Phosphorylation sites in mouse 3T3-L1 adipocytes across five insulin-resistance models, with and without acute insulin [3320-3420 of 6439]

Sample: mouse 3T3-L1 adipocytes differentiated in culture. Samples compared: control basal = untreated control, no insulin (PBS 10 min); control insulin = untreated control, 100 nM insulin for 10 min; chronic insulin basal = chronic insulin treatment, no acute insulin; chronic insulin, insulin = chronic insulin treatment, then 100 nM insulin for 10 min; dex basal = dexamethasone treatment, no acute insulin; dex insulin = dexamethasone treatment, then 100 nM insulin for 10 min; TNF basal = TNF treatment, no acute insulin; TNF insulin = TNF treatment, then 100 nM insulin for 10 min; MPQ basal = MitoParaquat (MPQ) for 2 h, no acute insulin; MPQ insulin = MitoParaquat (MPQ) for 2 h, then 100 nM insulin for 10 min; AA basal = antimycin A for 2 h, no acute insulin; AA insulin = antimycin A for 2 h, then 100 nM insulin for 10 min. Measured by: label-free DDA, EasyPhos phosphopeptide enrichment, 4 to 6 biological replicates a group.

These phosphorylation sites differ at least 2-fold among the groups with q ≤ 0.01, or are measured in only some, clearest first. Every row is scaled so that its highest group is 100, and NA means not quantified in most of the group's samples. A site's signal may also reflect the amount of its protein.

gene	residue	protein id	protein name	control basal	control insulin	chronic insulin basal	chronic insulin, insulin	dex basal	dex insulin	TNF basal	TNF insulin	MPQ basal	MPQ insulin	AA basal	AA insulin
Map4	T792	P27546	Microtubule-associated protein 4	NA	NA	NA	100	8	NA	NA	NA	NA	NA	NA	NA
Srrm1	S793	Q52KI8	Serine/arginine repetitive matrix protein 1	58	39	35	23	100	68	43	26	60	42	64	56
Tmem184b	S388	Q8BG09	Transmembrane protein 184B	84	57	83	37	10	15	49	32	93	36	100	74
Txlng	S79	Q8BHN1	Gamma-taxilin	46	45	43	41	100	91	38	38	62	56	46	48
Numa1	S274	E9Q7G0	Nuclear mitotic apparatus protein 1	NA	NA	NA	NA	24	38	NA	NA	52	100	29	56
Rbl1	S1031	Q64701	Retinoblastoma-like protein 1	24	14	NA	NA	NA	NA	96	100	12	15	NA	NA
Ssbp3	S347	Q9D032	Single-stranded DNA-binding protein 3	79	52	74	70	100	62	83	53	84	48	85	64
Cep170	S914	Q6A065	Centrosomal protein of 170 kDa	NA	NA	NA	62	NA	NA	NA	NA	NA	100	10	NA
Dbn1	S385	Q9QXS6	Drebrin	35	NA	70	73	9	9	100	NA	36	43	83	49
Tnks1bp1	S602	P58871	182 kDa tankyrase-1-binding protein	57	47	71	75	44	33	100	79	61	60	63	54
Bnip3	S88	O55003	BCL2/adenovirus E1B 19 kDa protein-interacting protein 3	53	44	81	80	100	82	49	43	66	58	65	57
Map2k1	S304	P31938	Dual specificity mitogen-activated protein kinase kinase 1	20	100	28	40	21	90	23	48	31	53	20	49
Chd1	S1688	P40201	Chromodomain-helicase-DNA-binding protein 1	34	54	48	56	100	100	27	30	46	47	20	34
Ccnyl1	S118	D3YUJ3	Cyclin-Y-like protein 1	89	83	95	67	45	44	88	100	83	70	82	87
Zcchc8	T474 and/or T482	Q9CYA6	Zinc finger CCHC domain-containing protein 8	49	45	84	100	31	37	38	33	57	75	33	27
Scamp3	S14	O35609	Secretory carrier-associated membrane protein 3	90	100	53	66	20	44	75	90	73	89	77	83
Ube4b	T30	Q9ES00	Ubiquitin conjugation factor E4 B	31	81	34	25	44	78	40	90	29	77	60	100
Tmpo	S157	Q61033	Lamina-associated polypeptide 2, isoforms alpha/zeta	37	29	25	42	100	91	56	50	56	64	65	43
Pcyt1a	S331	P49586	Choline-phosphate cytidylyltransferase A	69	76	86	96	30	51	73	83	78	88	86	100
Nckap5l	S436	Q6GQX2	Nck-associated protein 5-like	44	76	NA	47	22	55	55	89	42	100	51	79
Mia2	S1178	Q91ZV0	Melanoma inhibitory activity protein 2	54	42	65	59	100	81	61	51	58	51	55	44
Bcl9l	T129	Q67FY2	B-cell CLL/lymphoma 9-like protein	56	38	97	100	72	46	65	53	61	53	51	41
Cep170	S126	Q6A065	Centrosomal protein of 170 kDa	NA	18	13	NA	NA	NA	NA	NA	NA	50	100	95
Irf2bp2	S440	E9Q1P8	Interferon regulatory factor 2-binding protein 2	72	35	100	95	58	42	68	46	75	51	95	51
Akap9	S3057 and/or T3068 and/or T3069	Q70FJ1	A-kinase anchor protein 9	68	64	100	94	42	36	40	35	56	52	54	47
Asxl2	S150	Q8BZ32	Putative Polycomb group protein ASXL2	80	100	22	75	19	86	39	48	21	94	25	71
Pom121	T708	Q8K3Z9	Nuclear envelope pore membrane protein POM 121	NA	36	NA	NA	NA	100	NA	28	NA	42	NA	26
Pgk1	S203	P09411	Phosphoglycerate kinase 1	72	66	100	100	44	38	40	35	59	54	56	48
Tns1	S1203	E9Q0S6	Tensin-1	69	64	52	48	93	100	47	46	61	66	65	65
Fam117a	S354	Q7TNF9	Protein FAM117A	26	97	22	37	31	82	NA	62	25	100	NA	68
Gramd1b	S274	Q80TI0	Protein Aster-B	100	82	70	71	50	58	41	40	86	72	78	83
Kank1	S1339	E9Q238	KN motif and ankyrin repeat domains 1	81	99	50	44	98	100	53	64	67	90	84	97
Trex1	S261	Q91XB0	Three-prime repair exonuclease 1	12	NA	NA	33	NA	NA	90	100	8	9	NA	NA
Senp2	T35	Q91ZX6	Sentrin-specific protease 2	NA	NA	NA	2	12	100	16	25	NA	NA	21	23
Numb	S229	Q9QZS3	Protein numb homolog	NA	100	11	NA	NA	32	NA	43	NA	80	NA	39
Pgd	S126	Q9DCD0	6-phosphogluconate dehydrogenase, decarboxylating	100	96	46	38	29	37	46	55	86	93	72	81
Ahnak	S796	E9Q616	AHNAK nucleoprotein	NA	NA	NA	20	39	20	26	10	NA	31	68	100
Rlim	S163	Q9WTV7	E3 ubiquitin-protein ligase RLIM	25	94	19	32	54	100	48	97	22	100	33	63
Svil	S227	Q8K4L3	Supervillin	67	78	62	64	45	69	98	100	65	80	62	66
Sorbs1	S58	Q62417	Sorbin and SH3 domain-containing protein 1	50	62	100	72	57	60	46	42	46	67	25	34
Hycc1	S465	Q6P9N1	Hyccin	89	65	NA	57	60	52	90	21	100	69	88	22
Bltp2	Y270	Q5SYL3	Bridge-like lipid transfer protein family member 2	35	52	9	10	54	42	21	30	32	36	100	82
Rgcc	S108	Q9DBX1	Regulator of cell cycle RGCC	18	NA	NA	NA	NA	NA	22	56	8	NA	NA	100
Ablim1	S479	Q8K4G5	Actin-binding LIM protein 1	47	66	78	100	NA	NA	42	46	44	33	26	25
Wrnip1	S75	Q91XU0	ATPase WRNIP1	32	99	NA	NA	NA	100	NA	90	25	83	39	79
Fam53a	S180	E9PV82	Protein FAM53A	24	78	26	53	38	82	38	76	23	100	24	51
Hcar2	Y354	Q9EP66	Hydroxycarboxylic acid receptor 2	NA	NA	46	100	NA	NA	38	NA	38	NA	23	NA
Bltp3b	S886	A2RSJ4	Bridge-like lipid transfer protein family member 3B	NA	NA	NA	15	24	NA	NA	100	NA	NA	10	48
Ubxn1	S188	Q922Y1	UBX domain-containing protein 1	14	57	25	17	21	100	26	40	20	78	15	28
Ybx1	Y206	P62960	Y-box-binding protein 1	41	58	27	8	72	100	36	54	32	55	62	68
Msh6	S137	P54276	DNA mismatch repair protein Msh6	100	94	81	73	36	27	81	100	90	47	92	67
Bcl3	S377	Q9Z2F6	B-cell lymphoma 3 protein homolog	NA	NA	NA	10	NA	NA	13	14	NA	NA	NA	100
Ablim1	S470	Q8K4G5	Actin-binding LIM protein 1	75	59	100	100	25	20	72	54	71	65	51	45
Ddx3x	S606	Q62167	ATP-dependent RNA helicase DDX3X	40	23	52	32	100	41	NA	NA	22	NA	NA	NA
Ndrg1	T375	Q62433	Protein NDRG1	51	73	72	100	47	82	88	95	55	82	52	62
Cubn	T2533	Q9JLB4	Cubilin	81	100	74	63	37	37	71	75	75	74	64	75
Dysf	S193	Q9ESD7	Dysferlin	87	67	54	55	100	99	36	46	72	62	70	77
Irx2	S187	P81066	Iroquois-class homeodomain protein IRX-2	15	24	NA	26	99	100	18	39	20	14	18	NA
Gsk3a	S2	Q2NL51	Glycogen synthase kinase-3 alpha	96	100	98	92	68	71	32	43	77	73	75	87
Niban2	S650	Q8R1F1	Protein Niban 2	22	39	50	21	24	100	21	17	34	19	28	40
Specc1	S133	Q5SXY1	Cytospin-B	24	49	55	68	18	28	71	100	34	48	32	39
Sorbs1	S441	Q62417	Sorbin and SH3 domain-containing protein 1	49	88	60	78	41	57	85	100	55	92	73	84
Pxn	S322	Q8VI36	Paxillin	51	48	100	87	41	41	63	58	56	61	70	56
Palm	S345	Q9Z0P4	Paralemmin-1	81	56	81	78	48	41	78	68	90	85	100	87
Znf652	S57	Q5DU09	Zinc finger protein 652	100	89	26	48	NA	22	35	20	99	67	88	84
Cic	S2284	Q924A2	Protein capicua homolog	66	NA	84	67	71	NA	100	40	57	NA	60	33
Clasp2	S535	Q8BRT1	CLIP-associating protein 2	99	82	74	30	100	88	91	73	100	54	82	59
Kcnk3	S351	O35111	Potassium channel subfamily K member 3	67	48	37	39	100	61	19	14	57	47	69	65
Nadk	S50	P58058	NAD kinase	NA	NA	NA	NA	NA	NA	86	100	17	NA	NA	NA
Chchd3	S51	Q9CRB9	MICOS complex subunit Mic19	100	33	NA	13	NA	26	80	43	26	55	52	19
Myo18a	S164	Q9JMH9	Unconventional myosin-XVIIIa	57	70	NA	88	NA	75	63	100	50	71	24	45
Tmem245	S12	B1AZA5	Transmembrane protein 245	100	88	50	37	46	44	30	35	79	62	87	88
Ahnak	T4208	E9Q616	AHNAK nucleoprotein	47	80	41	71	19	68	68	89	57	100	51	80
Srrm2	S1067	Q8BTI8	Serine/arginine repetitive matrix protein 2	57	30	37	18	100	62	74	21	88	31	76	61
Vps50	S559	Q8CI71	Syndetin	79	24	23	NA	41	87	87	9	95	50	100	74
Tbc1d9b	S997	Q5SVR0	TBC1 domain family member 9B	71	100	50	67	34	40	32	57	58	86	50	74
Ranbp2	S1101	Q9ERU9	E3 SUMO-protein ligase RanBP2	23	26	12	38	56	42	18	21	18	23	100	55
Zc3hav1	S265	Q3UPF5	Zinc finger CCCH-type antiviral protein 1	100	41	67	38	26	12	100	46	92	13	36	19
Sik2	S342	Q8CFH6	Serine/threonine-protein kinase SIK2	68	47	16	16	NA	100	24	25	78	64	38	34
Wapl	S226	Q65Z40	Wings apart-like protein homolog	54	46	45	48	100	86	52	47	45	49	53	47
Kif13b	S1380	A0A286YCV9	Kinesin family member 13B	93	57	61	49	78	62	48	43	89	57	100	60
Crybg1	S406	A0A0G2JG52	Crystallin beta-gamma domain containing 1	30	NA	45	30	100	NA	20	53	14	60	15	NA
Camsap1	S1133	A2AHC3	Calmodulin-regulated spectrin-associated protein 1	60	100	66	67	54	85	79	95	51	87	49	71
Foxk2	S423	Q3UCQ1	Forkhead box protein K2	NA	12	NA	100	NA	30	NA	10	NA	28	NA	16
Inpp5e	S89	Q9JII1	Phosphatidylinositol polyphosphate 5-phosphatase type IV	100	82	52	34	79	68	65	71	90	76	80	80
Dennd4c	S1556	A6H8H2	DENN domain-containing protein 4C	44	18	32	19	99	100	57	21	29	39	40	94
Spag9	S730	Q58A65	C-Jun-amino-terminal kinase-interacting protein 4	52	97	44	58	39	61	44	70	49	100	59	77
Ahnak	S334	E9Q616	AHNAK nucleoprotein	NA	100	26	34	NA	6	NA	NA	30	73	24	27
Ahnak	S5557	E9Q616	AHNAK nucleoprotein	25	14	53	32	20	NA	100	42	24	14	41	16
Gys1	S657	Q9Z1E4	Glycogen [starch] synthase, muscle	91	100	62	72	41	35	29	42	71	71	58	65
Ccdc124	S117	Q9D8X2	Coiled-coil domain-containing protein 124	28	NA	NA	NA	100	66	29	NA	40	NA	61	28
Palld	S782	Q9ET54	Palladin	NA	100	NA	43	NA	49	19	69	NA	54	NA	76
Itprid2	S736	Q922B9	Protein ITPRID2	55	68	81	69	74	100	35	55	69	51	18	NA
Tfe3	S565	Q64092	Transcription factor E3	19	52	33	67	22	27	35	100	25	57	15	38
Aak1	S616	Q3UHJ0	AP2-associated protein kinase 1	16	100	68	90	50	93	32	76	23	71	34	58
Tns1	S966	E9Q0S6	Tensin-1	46	42	17	15	100	60	20	36	25	25	54	44
Unk	S384	Q8BL48	RING finger protein unkempt homolog	22	52	39	30	14	100	20	59	20	53	11	50
Asap1	S1059	Q9QWY8	Arf-GAP with SH3 domain, ANK repeat and PH domain-containing protein 1	81	71	100	93	61	32	85	62	62	44	37	34
Sh3kbp1	S537	Q8R550	SH3 domain-containing kinase-binding protein 1	NA	25	NA	17	NA	13	50	100	NA	32	NA	25
Cdc42ep1	T197	Q91W92	Cdc42 effector protein 1	NA	60	NA	21	NA	100	NA	65	NA	98	NA	53
Anln	S637	Q8K298	Anillin	51	31	30	29	19	23	100	91	40	29	28	26